== Proteome of human HAP1 cells with and without USP18, untreated or exposed to interferon alpha ==

HAP1 is a near-haploid human cell line derived from chronic myeloid leukaemia. USP18 removes the ubiquitin-like protein ISG15 from its targets and also dampens type I interferon signalling, so cells lacking it respond more strongly and for longer to interferon. Parental cells and a CRISPR-made USP18 knockout were compared untreated and after 48 h of interferon alpha-2a (1000 U/mL), a dose that halts growth and triggers death in the knockout but not in parental cells.

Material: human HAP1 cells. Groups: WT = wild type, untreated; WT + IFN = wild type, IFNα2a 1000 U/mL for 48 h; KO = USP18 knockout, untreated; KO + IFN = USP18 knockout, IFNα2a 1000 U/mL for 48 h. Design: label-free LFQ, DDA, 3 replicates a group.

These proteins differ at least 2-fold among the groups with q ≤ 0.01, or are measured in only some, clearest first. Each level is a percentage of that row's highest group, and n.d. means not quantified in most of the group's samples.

- ISG15 (Ubiquitin-like protein ISG15) [P05161]  WT = <1, WT + IFN = 15, KO = n.d., KO + IFN = 100
- GBP1 (Guanylate-binding protein 1) [P32455]  WT = <1, WT + IFN = <1, KO = <1, KO + IFN = 100
- IFIT2 (Interferon-induced protein with tetratricopeptide repeats 2) [P09913]  WT = n.d., WT + IFN = <1, KO = n.d., KO + IFN = 100
- NT5C3A (Cytosolic 5'-nucleotidase 3A) [Q9H0P0]  WT = n.d., WT + IFN = <1, KO = n.d., KO + IFN = 100
- IFIH1 (Interferon-induced helicase C domain-containing protein 1) [Q9BYX4]  WT = <1, WT + IFN = 2, KO = n.d., KO + IFN = 100
- IFI16 (Gamma-interferon-inducible protein 16) [Q16666]  WT = 1, WT + IFN = 2, KO = 2, KO + IFN = 100
- IFIT3 (Interferon-induced protein with tetratricopeptide repeats 3) [O14879]  WT = n.d., WT + IFN = 3, KO = n.d., KO + IFN = 100
- WARS1 (Tryptophan--tRNA ligase, cytoplasmic) [P23381]  WT = 7, WT + IFN = 10, KO = 6, KO + IFN = 100
- SAMHD1 (Deoxynucleoside triphosphate triphosphohydrolase SAMHD1) [Q9Y3Z3]  WT = 12, WT + IFN = 37, KO = 10, KO + IFN = 100
- OAS2 (2'-5'-oligoadenylate synthase 2) [P29728]  WT = n.d., WT + IFN = 8, KO = n.d., KO + IFN = 100
- HERC5 (E3 ISG15--protein ligase HERC5) [Q9UII4]  WT = n.d., WT + IFN = 3, KO = n.d., KO + IFN = 100
- IFIT1 (Antiviral innate immune response effector IFIT1) [P09914]  WT = n.d., WT + IFN = 10, KO = n.d., KO + IFN = 100
- B2M (Beta-2-microglobulin) [P61769]  WT = 10, WT + IFN = 32, KO = 10, KO + IFN = 100
- TDRD7 (Tudor domain-containing protein 7) [Q8NHU6]  WT = n.d., WT + IFN = 4, KO = n.d., KO + IFN = 100
- ANXA1 (Annexin A1) [P04083]  WT = 100, WT + IFN = 99, KO = 3, KO + IFN = 7
- EHD4 (EH domain-containing protein 4) [Q9H223]  WT = 6, WT + IFN = 10, KO = 2, KO + IFN = 100
- RIGI (Antiviral innate immune response receptor RIG-I) [O95786]  WT = n.d., WT + IFN = 9, KO = n.d., KO + IFN = 100
- HELZ2 (3'-5' exoribonuclease HELZ2) [Q9BYK8]  WT = 3, WT + IFN = 7, KO = n.d., KO + IFN = 100
- GMPR (GMP reductase 1) [P36959]  WT = n.d., WT + IFN = 5, KO = n.d., KO + IFN = 100
- LAP3 (Cytosol aminopeptidase) [P28838]  WT = 21, WT + IFN = 31, KO = 22, KO + IFN = 100
- PARP14 (Protein mono-ADP-ribosyltransferase PARP14) [Q460N5]  WT = 7, WT + IFN = 74, KO = 9, KO + IFN = 100
- IFIT5 (Interferon-induced protein with tetratricopeptide repeats 5) [Q13325]  WT = 5, WT + IFN = 28, KO = 4, KO + IFN = 100
- LGALS3BP (Galectin-3-binding protein) [Q08380]  WT = 18, WT + IFN = 36, KO = 15, KO + IFN = 100
- TAP1 (Antigen peptide transporter 1) [Q03518]  WT = n.d., WT + IFN = 5, KO = n.d., KO + IFN = 100
- ERAP1 (Endoplasmic reticulum aminopeptidase 1) [Q9NZ08]  WT = 12, WT + IFN = 23, KO = 10, KO + IFN = 100
- PSME1 (Proteasome activator complex subunit 1) [Q06323]  WT = 22, WT + IFN = 37, KO = 20, KO + IFN = 100
- PSME2 (Proteasome activator complex subunit 2) [Q9UL46]  WT = 22, WT + IFN = 39, KO = 24, KO + IFN = 100
- PSMB9 (Proteasome subunit beta type-9) [P28065]  WT = n.d., WT + IFN = 10, KO = n.d., KO + IFN = 100
- EIF2AK2 (Interferon-induced, double-stranded RNA-activated protein kinase) [P19525]  WT = 26, WT + IFN = 83, KO = 33, KO + IFN = 100
- TAPBP (Tapasin) [O15533]  WT = 10, WT + IFN = 12, KO = n.d., KO + IFN = 100
- UBE2L6 (Ubiquitin/ISG15-conjugating enzyme E2 L6) [O14933]  WT = n.d., WT + IFN = 11, KO = n.d., KO + IFN = 100
- IFI35 (Interferon-induced 35 kDa protein) [P80217]  WT = n.d., WT + IFN = 4, KO = n.d., KO + IFN = 100
- PNPT1 (Polyribonucleotide nucleotidyltransferase 1, mitochondrial) [Q8TCS8]  WT = 24, WT + IFN = 48, KO = 28, KO + IFN = 100
- LIMA1 (LIM domain and actin-binding protein 1) [Q9UHB6]  WT = 13, WT + IFN = 20, KO = 19, KO + IFN = 100
- CNP (2',3'-cyclic-nucleotide 3'-phosphodiesterase) [P09543]  WT = 25, WT + IFN = 40, KO = 27, KO + IFN = 100
- TRIM21 (E3 ubiquitin-protein ligase TRIM21) [P19474]  WT = n.d., WT + IFN = 11, KO = n.d., KO + IFN = 100
- SAMD9 (Sterile alpha motif domain-containing protein 9) [Q5K651]  WT = n.d., WT + IFN = 12, KO = n.d., KO + IFN = 100
- POMP (Proteasome maturation protein) [Q9Y244]  WT = 23, WT + IFN = 23, KO = 14, KO + IFN = 100
- KRT18 (Keratin, type I cytoskeletal 18) [P05783]  WT = n.d., WT + IFN = 12, KO = 84, KO + IFN = 100
- H3C15 (Histone H3.2) [Q71DI3]  WT = 23, WT + IFN = 100, KO = 60, KO + IFN = 30
- NAPA (Alpha-soluble NSF attachment protein) [P54920]  WT = 31, WT + IFN = 35, KO = 33, KO + IFN = 100
- NAMPT (Nicotinamide phosphoribosyltransferase) [P43490]  WT = 39, WT + IFN = 34, KO = 39, KO + IFN = 100
- TRIM22 (E3 ubiquitin-protein ligase TRIM22) [Q8IYM9]  WT = 22, WT + IFN = 53, KO = 20, KO + IFN = 100
- OGFR (Opioid growth factor receptor) [Q9NZT2]  WT = 25, WT + IFN = 47, KO = 26, KO + IFN = 100
- CRYM (Ketimine reductase mu-crystallin) [Q14894]  WT = 29, WT + IFN = 22, KO = 42, KO + IFN = 100
- UQCRC2 (Cytochrome b-c1 complex subunit 2, mitochondrial) [P22695]  WT = 77, WT + IFN = 100, KO = 33, KO + IFN = 34
- CALD1 (Caldesmon) [Q05682]  WT = 27, WT + IFN = 24, KO = 79, KO + IFN = 100
- TOP2A (DNA topoisomerase 2-alpha) [P11388]  WT = 65, WT + IFN = 96, KO = 100, KO + IFN = 41
- MCAM (Cell surface glycoprotein MUC18) [P43121]  WT = 25, WT + IFN = 45, KO = 40, KO + IFN = 100
- UQCRFS1/UQCRFS1P1 (Cytochrome b-c1 complex subunit Rieske, mitochondrial) [P47985]  WT = 75, WT + IFN = 100, KO = 46, KO + IFN = 29
- ERMN (Ermin) [Q8TAM6]  WT = 100, WT + IFN = 12, KO = 57, KO + IFN = n.d.
- HSPA1B/HSPA1A (Heat shock 70 kDa protein 1B) [P0DMV9]  WT = 43, WT + IFN = 40, KO = 38, KO + IFN = 100
- STAT1 (Signal transducer and activator of transcription 1-alpha/beta) [P42224]  WT = n.d., WT + IFN = 30, KO = n.d., KO + IFN = 100
- TAP2 (Antigen peptide transporter 2) [Q03519]  WT = n.d., WT + IFN = 18, KO = n.d., KO + IFN = 100
- SP110 (Sp110 nuclear body protein) [Q9HB58]  WT = n.d., WT + IFN = 24, KO = n.d., KO + IFN = 100
- UQCRC1 (Cytochrome b-c1 complex subunit 1, mitochondrial) [P31930]  WT = 83, WT + IFN = 100, KO = 40, KO + IFN = 40
- CMTR1 (Cap-specific mRNA (nucleoside-2'-O-)-methyltransferase 1) [Q8N1G2]  WT = 35, WT + IFN = 52, KO = 35, KO + IFN = 100
- RNF114 (E3 ubiquitin-protein ligase RNF114) [Q9Y508]  WT = 60, WT + IFN = 33, KO = 30, KO + IFN = 100
- DCLK1 (Serine/threonine-protein kinase DCLK1) [O15075]  WT = 82, WT + IFN = 100, KO = 68, KO + IFN = 29
- MDC1 (Mediator of DNA damage checkpoint protein 1) [Q14676]  WT = 51, WT + IFN = 100, KO = 83, KO + IFN = 34
- ZMPSTE24 (CAAX prenyl protease 1 homolog) [O75844]  WT = 36, WT + IFN = 75, KO = 79, KO + IFN = 100
- OAS1 (2'-5'-oligoadenylate synthase 1) [P00973]  WT = n.d., WT + IFN = 36, KO = n.d., KO + IFN = 100
- PAPSS1 (Bifunctional 3'-phosphoadenosine 5'-phosphosulfate synthase 1) [O43252]  WT = 39, WT + IFN = 41, KO = 36, KO + IFN = 100
- CHLSN (Protein cholesin) [Q9BRJ6]  WT = n.d., WT + IFN = 100, KO = n.d., KO + IFN = 20
- DHCR24 (Delta(24)-sterol reductase) [Q15392]  WT = 40, WT + IFN = 82, KO = 77, KO + IFN = 100
- HMGN4 (High mobility group nucleosome-binding domain-containing protein 4) [O00479]  WT = 70, WT + IFN = 100, KO = 95, KO + IFN = 33
- TRIM25 (E3 ubiquitin/ISG15 ligase TRIM25) [Q14258]  WT = 43, WT + IFN = 82, KO = 39, KO + IFN = 100
- BCAP31 (B-cell receptor-associated protein 31) [P51572]  WT = 45, WT + IFN = 77, KO = 100, KO + IFN = 91
- BTF3 (Transcription factor BTF3) [P20290]  WT = 100, WT + IFN = 87, KO = 71, KO + IFN = 35
- COL1A1 (Collagen alpha-1(I) chain) [P02452]  WT = 33, WT + IFN = 29, KO = 49, KO + IFN = 100
- RRBP1 (Ribosome-binding protein 1) [Q9P2E9]  WT = 35, WT + IFN = 59, KO = 57, KO + IFN = 100
- H1-2 (Histone H1.2) [P16403]  WT = 57, WT + IFN = 72, KO = 100, KO + IFN = 28
- UQCRQ (Cytochrome b-c1 complex subunit 8) [O14949]  WT = 75, WT + IFN = 100, KO = 28, KO + IFN = 31
- CBR3 (Carbonyl reductase [NADPH] 3) [O75828]  WT = 30, WT + IFN = 33, KO = n.d., KO + IFN = 100
- UBA52 (Ubiquitin-ribosomal protein eL40 fusion protein) [P62987]  WT = 99, WT + IFN = 83, KO = 100, KO + IFN = 42
- H1-3 (Histone H1.3) [P16402]  WT = 53, WT + IFN = 92, KO = 100, KO + IFN = 33
- H3C1/H3-4 (Histone H3.1) [P68431]  WT = 23, WT + IFN = 100, KO = 81, KO + IFN = 54
- DTX3L (E3 ubiquitin-protein ligase DTX3L) [Q8TDB6]  WT = n.d., WT + IFN = 31, KO = n.d., KO + IFN = 100
- ATP2A2 (Sarcoplasmic/endoplasmic reticulum calcium ATPase 2) [P16615]  WT = 48, WT + IFN = 96, KO = 100, KO + IFN = 92
- ACO1 (Cytoplasmic aconitate hydratase) [P21399]  WT = 92, WT + IFN = 56, KO = 100, KO + IFN = 41
- H4C1 (Histone H4) [P62805]  WT = 53, WT + IFN = 100, KO = 90, KO + IFN = 48
- DCTN5 (Dynactin subunit 5) [Q9BTE1]  WT = n.d., WT + IFN = 42, KO = 31, KO + IFN = 100
- ECHS1 (Enoyl-CoA hydratase, mitochondrial) [P30084]  WT = 44, WT + IFN = 54, KO = 49, KO + IFN = 100
- POR (NADPH--cytochrome P450 reductase) [P16435]  WT = 43, WT + IFN = 88, KO = 82, KO + IFN = 100
- CKAP4 (Cytoskeleton-associated protein 4) [Q07065]  WT = 49, WT + IFN = 86, KO = 100, KO + IFN = 93
- DDX60 (Probable ATP-dependent RNA helicase DDX60) [Q8IY21]  WT = n.d., WT + IFN = 30, KO = n.d., KO + IFN = 100
- UQCRB (Cytochrome b-c1 complex subunit 7) [P14927]  WT = 100, WT + IFN = 78, KO = 23, KO + IFN = 41
- ZC3HAV1 (Zinc finger CCCH-type antiviral protein 1) [Q7Z2W4]  WT = 47, WT + IFN = 60, KO = 52, KO + IFN = 100
- NUP210 (Nuclear pore membrane glycoprotein 210) [Q8TEM1]  WT = 47, WT + IFN = 96, KO = 83, KO + IFN = 100
- DNPEP (Aspartyl aminopeptidase) [Q9ULA0]  WT = 35, WT + IFN = 47, KO = 36, KO + IFN = 100
- DNM2 (Dynamin-2) [P50570]  WT = 84, WT + IFN = n.d., KO = 31, KO + IFN = 100
- ADPRS (ADP-ribosylhydrolase ARH3) [Q9NX46]  WT = 36, WT + IFN = 30, KO = 34, KO + IFN = 100
- H3-3A (Histone H3.3) [P84243]  WT = 36, WT + IFN = 100, KO = 77, KO + IFN = 76
- RPLP1 (Large ribosomal subunit protein P1) [P05386]  WT = 98, WT + IFN = 100, KO = 87, KO + IFN = 41
- NDUFS1 (NADH-ubiquinone oxidoreductase 75 kDa subunit, mitochondrial) [P28331]  WT = 79, WT + IFN = 100, KO = 52, KO + IFN = 48
- DCP1A (mRNA-decapping enzyme 1A) [Q9NPI6]  WT = 54, WT + IFN = 64, KO = 34, KO + IFN = 100
- SEC61A1 (Protein transport protein Sec61 subunit alpha isoform 1) [P61619]  WT = 46, WT + IFN = 97, KO = 99, KO + IFN = 100
- PLSCR1 (Phospholipid scramblase 1) [O15162]  WT = n.d., WT + IFN = 38, KO = n.d., KO + IFN = 100
- PSMB6 (Proteasome subunit beta type-6) [P28072]  WT = 100, WT + IFN = 78, KO = 92, KO + IFN = 43
- LARS2 (Leucine--tRNA ligase, mitochondrial) [Q15031]  WT = 39, WT + IFN = 72, KO = 83, KO + IFN = 100
- MT-CO2 (Cytochrome c oxidase subunit 2) [P00403]  WT = 69, WT + IFN = 100, KO = 42, KO + IFN = 51
- NT5DC2 (5'-nucleotidase domain-containing protein 2) [Q9H857]  WT = 71, WT + IFN = 63, KO = 100, KO + IFN = 33
- ATP5MJ (ATP synthase F(0) complex subunit j, mitochondrial) [P56378]  WT = 72, WT + IFN = 100, KO = 48, KO + IFN = 36
- GSTO1 (Glutathione S-transferase omega-1) [P78417]  WT = 57, WT + IFN = 51, KO = 41, KO + IFN = 100
- ATP13A1 (Endoplasmic reticulum transmembrane helix translocase) [Q9HD20]  WT = 34, WT + IFN = 74, KO = 71, KO + IFN = 100
- COMT (Catechol O-methyltransferase) [P21964]  WT = 35, WT + IFN = 88, KO = 87, KO + IFN = 100
- HSD17B12 (Very-long-chain 3-oxoacyl-CoA reductase) [Q53GQ0]  WT = 44, WT + IFN = 80, KO = 100, KO + IFN = 58
- NSDHL (Sterol-4-alpha-carboxylate 3-dehydrogenase, decarboxylating) [Q15738]  WT = 48, WT + IFN = 100, KO = 98, KO + IFN = 80
- AHNAK (Neuroblast differentiation-associated protein AHNAK) [Q09666]  WT = 83, WT + IFN = 75, KO = 100, KO + IFN = 50
- OTX2 (Homeobox protein OTX2) [P32243]  WT = 65, WT + IFN = 66, KO = 100, KO + IFN = 35
- MRPL15 (Large ribosomal subunit protein uL15m) [Q9P015]  WT = 57, WT + IFN = 100, KO = 38, KO + IFN = 41
- EFL1 (Elongation factor-like GTPase 1) [Q7Z2Z2]  WT = 59, WT + IFN = 54, KO = 47, KO + IFN = 100
- COX5B (Cytochrome c oxidase subunit 5B, mitochondrial) [P10606]  WT = 77, WT + IFN = 100, KO = 42, KO + IFN = 58
- NDUFA4 (Cytochrome c oxidase subunit NDUFA4) [O00483]  WT = 69, WT + IFN = 100, KO = 41, KO + IFN = 51
- MDN1 (Midasin) [Q9NU22]  WT = 57, WT + IFN = 82, KO = 100, KO + IFN = 30
- VBP1 (Prefoldin subunit 3) [P61758]  WT = 86, WT + IFN = 83, KO = 100, KO + IFN = 45
- MGST1 (Microsomal glutathione S-transferase 1) [P10620]  WT = 35, WT + IFN = 75, KO = 49, KO + IFN = 100
- HMGN2 (Non-histone chromosomal protein HMG-17) [P05204]  WT = 49, WT + IFN = 77, KO = 100, KO + IFN = 53
- HINT2 (Adenosine 5'-monophosphoramidase HINT2) [Q9BX68]  WT = 37, WT + IFN = 42, KO = n.d., KO + IFN = 100
- U2AF1 (Splicing factor U2AF 35 kDa subunit) [Q01081]  WT = 42, WT + IFN = 50, KO = 61, KO + IFN = 100
- H2AC21 (Histone H2A type 2-B) [Q8IUE6]  WT = 100, WT + IFN = 97, KO = 99, KO + IFN = 45
- HM13 (Signal peptide peptidase) [Q8TCT9]  WT = 37, WT + IFN = 71, KO = 56, KO + IFN = 100
- C1QBP (Complement component 1 Q subcomponent-binding protein, mitochondrial) [Q07021]  WT = 43, WT + IFN = 67, KO = 72, KO + IFN = 100
- USP11 (Ubiquitin carboxyl-terminal hydrolase 11) [P51784]  WT = 39, WT + IFN = 41, KO = 40, KO + IFN = 100
- ATAD3A (ATPase family AAA domain-containing protein 3A) [Q9NVI7]  WT = 46, WT + IFN = 69, KO = 95, KO + IFN = 100
- MTDH (Protein LYRIC) [Q86UE4]  WT = 50, WT + IFN = 96, KO = 100, KO + IFN = 67
- IRF7 (Interferon regulatory factor 7) [Q92985]  WT = n.d., WT + IFN = 40, KO = n.d., KO + IFN = 100
- LMNA (Prelamin-A/C) [P02545]  WT = 61, WT + IFN = 58, KO = 40, KO + IFN = 100
- NADK (NAD kinase) [O95544]  WT = n.d., WT + IFN = 35, KO = n.d., KO + IFN = 100
- PCK2 (Phosphoenolpyruvate carboxykinase [GTP], mitochondrial) [Q16822]  WT = 49, WT + IFN = 67, KO = 100, KO + IFN = 97
- MT-ATP8 (ATP synthase F(0) complex subunit 8) [P03928]  WT = 69, WT + IFN = 100, KO = 43, KO + IFN = 48
- SQSTM1 (Sequestosome-1) [Q13501]  WT = 50, WT + IFN = 50, KO = 67, KO + IFN = 100
- SH3GLB1 (Endophilin-B1) [Q9Y371]  WT = 72, WT + IFN = 67, KO = 37, KO + IFN = 100
- EXOSC5 (Exosome complex component RRP46) [Q9NQT4]  WT = 100, WT + IFN = 75, KO = 40, KO + IFN = 67
- H1-4 (Histone H1.4) [P10412]  WT = 57, WT + IFN = 100, KO = 90, KO + IFN = 46
- ADAR (Double-stranded RNA-specific adenosine deaminase) [P55265]  WT = 49, WT + IFN = 71, KO = 40, KO + IFN = 100
- USP15 (Ubiquitin carboxyl-terminal hydrolase 15) [Q9Y4E8]  WT = 58, WT + IFN = 64, KO = 41, KO + IFN = 100
- LPCAT1 (Lysophosphatidylcholine acyltransferase 1) [Q8NF37]  WT = 48, WT + IFN = 88, KO = 100, KO + IFN = 69
- IFI30 (Gamma-interferon-inducible lysosomal thiol reductase) [P13284]  WT = 52, WT + IFN = 64, KO = 44, KO + IFN = 100
- ASS1 (Argininosuccinate synthase) [P00966]  WT = 46, WT + IFN = 37, KO = 85, KO + IFN = 100
- BSG (Basigin) [P35613]  WT = 42, WT + IFN = 52, KO = 65, KO + IFN = 100
- UBE2V1 (Ubiquitin-conjugating enzyme E2 variant 1) [Q13404]  WT = 100, WT + IFN = 89, KO = 40, KO + IFN = 71
- PGRMC2 (Membrane-associated progesterone receptor component 2) [O15173]  WT = 43, WT + IFN = 85, KO = 100, KO + IFN = 80
- ALDH3A2 (Aldehyde dehydrogenase family 3 member A2) [P51648]  WT = 50, WT + IFN = 74, KO = 86, KO + IFN = 100
- PLCL2 (Inactive phospholipase C-like protein 2) [Q9UPR0]  WT = 37, WT + IFN = 54, KO = 72, KO + IFN = 100
- GSTK1 (Glutathione S-transferase kappa 1) [Q9Y2Q3]  WT = 45, WT + IFN = 64, KO = 70, KO + IFN = 100
- BST2 (Bone marrow stromal antigen 2) [Q10589]  WT = 44, WT + IFN = 77, KO = 49, KO + IFN = 100
- NDUFB9 (NADH dehydrogenase [ubiquinone] 1 beta subcomplex subunit 9) [Q9Y6M9]  WT = 100, WT + IFN = 96, KO = 54, KO + IFN = 46
- SLC38A5 (Sodium-coupled neutral amino acid transporter 5) [Q8WUX1]  WT = 50, WT + IFN = 53, KO = n.d., KO + IFN = 100
- RP2 (Protein XRP2) [O75695]  WT = 40, WT + IFN = 55, KO = 69, KO + IFN = 100
- PCLAF (PCNA-associated factor) [Q15004]  WT = 52, WT + IFN = 63, KO = 48, KO + IFN = 100
- PDXK (Pyridoxal kinase) [O00764]  WT = 57, WT + IFN = 69, KO = 49, KO + IFN = 100
- FADS2 (Acyl-CoA 6-desaturase) [O95864]  WT = 52, WT + IFN = 100, KO = 83, KO + IFN = 46
- TBL2 (Transducin beta-like protein 2) [Q9Y4P3]  WT = 49, WT + IFN = 95, KO = 92, KO + IFN = 100
- CISD2 (CDGSH iron-sulfur domain-containing protein 2) [Q8N5K1]  WT = 36, WT + IFN = 76, KO = 63, KO + IFN = 100
- RPN2 (Dolichyl-diphosphooligosaccharide--protein glycosyltransferase subunit 2) [P04844]  WT = 49, WT + IFN = 100, KO = 78, KO + IFN = 98
- MRPL3 (Large ribosomal subunit protein uL3m) [P09001]  WT = 68, WT + IFN = 100, KO = 52, KO + IFN = 45
- RRAGA/RRAGB (Ras-related GTP-binding protein A) [Q7L523]  WT = 45, WT + IFN = 65, KO = 69, KO + IFN = 100
- SPCS1 (Signal peptidase complex subunit 1) [Q9Y6A9]  WT = 45, WT + IFN = 100, KO = 79, KO + IFN = 61
- NME1 (Nucleoside diphosphate kinase A) [P15531]  WT = 49, WT + IFN = 74, KO = 61, KO + IFN = 100
- HMGN1 (Non-histone chromosomal protein HMG-14) [P05114]  WT = 49, WT + IFN = 73, KO = 100, KO + IFN = 60
- BOLA2 (BolA-like protein 2) [Q9H3K6]  WT = 100, WT + IFN = 72, KO = 44, KO + IFN = 85
- H2BC14/H2BC15/H2BC9/… (Histone H2B type 1-M) [Q99879]  WT = 100, WT + IFN = 97, KO = 83, KO + IFN = 41
- MRPL44 (Large ribosomal subunit protein mL44) [Q9H9J2]  WT = 89, WT + IFN = 100, KO = 49, KO + IFN = 78
- LSM1 (U6 snRNA-associated Sm-like protein LSm1) [O15116]  WT = 83, WT + IFN = 72, KO = 42, KO + IFN = 100
- PRIM1 (DNA primase small subunit) [P49642]  WT = 100, WT + IFN = 70, KO = 46, KO + IFN = n.d.
- ASPH (Aspartyl/asparaginyl beta-hydroxylase) [Q12797]  WT = 42, WT + IFN = 65, KO = 100, KO + IFN = 63
- S100A10 (Protein S100-A10) [P60903]  WT = 48, WT + IFN = 47, KO = 43, KO + IFN = 100
- ZNF638 (Zinc finger protein 638) [Q14966]  WT = 47, WT + IFN = 100, KO = 83, KO + IFN = 54
- FN1 (Fibronectin) [P02751]  WT = 48, WT + IFN = 47, KO = 78, KO + IFN = 100
- HNRNPC (Heterogeneous nuclear ribonucleoproteins C1/C2) [P07910]  WT = 47, WT + IFN = 100, KO = 53, KO + IFN = 100
- GOLPH3 (Golgi phosphoprotein 3) [Q9H4A6]  WT = 53, WT + IFN = 54, KO = 47, KO + IFN = 100
- CYP51A1 (Lanosterol 14-alpha demethylase) [Q16850]  WT = 50, WT + IFN = 100, KO = 54, KO + IFN = 62
- DNAJC9 (DnaJ homolog subfamily C member 9) [Q8WXX5]  WT = 71, WT + IFN = 85, KO = 45, KO + IFN = 100
- FERMT1 (Fermitin family homolog 1) [Q9BQL6]  WT = 71, WT + IFN = 71, KO = 49, KO + IFN = 100
- CYB5R3 (NADH-cytochrome b5 reductase 3) [P00387]  WT = 55, WT + IFN = 88, KO = 49, KO + IFN = 100
- ELOA (Elongin-A) [Q14241]  WT = 51, WT + IFN = 100, KO = 83, KO + IFN = 44
- TUBB4B (Tubulin beta-4B chain) [P68371]  WT = 100, WT + IFN = 90, KO = 54, KO + IFN = 50
- MRPL45 (Large ribosomal subunit protein mL45) [Q9BRJ2]  WT = 74, WT + IFN = 100, KO = 53, KO + IFN = 48
- TJP2 (Tight junction protein 2) [Q9UDY2]  WT = 57, WT + IFN = 61, KO = 48, KO + IFN = 100
- SUPV3L1 (ATP-dependent RNA helicase SUPV3L1, mitochondrial) [Q8IYB8]  WT = 48, WT + IFN = 80, KO = 57, KO + IFN = 100
- RCN1 (Reticulocalbin-1) [Q15293]  WT = 50, WT + IFN = 59, KO = 48, KO + IFN = 100
- FLNA (Filamin-A) [P21333]  WT = 79, WT + IFN = 49, KO = 100, KO + IFN = 78
- CLPB (Mitochondrial disaggregase) [Q9H078]  WT = 87, WT + IFN = 49, KO = 91, KO + IFN = 100
- HSD17B11 (Estradiol 17-beta-dehydrogenase 11) [Q8NBQ5]  WT = 49, WT + IFN = 100, KO = 74, KO + IFN = 84

Interferon-stimulated proteins top the list, including ISG15 and its conjugating machinery (HERC5, UBE2L6), the IFIT family, RIG-I, IFIH1, OAS2 and antigen-processing factors (TAP1, TAPBP, PSMB9, PSME1/2, B2M, ERAP1). All are highest in knockout cells given interferon, with only partial induction in interferon-treated parental cells. Annexin A1 is much lower in the knockout whether or not interferon is given, which could reflect the single knockout clone rather than loss of USP18.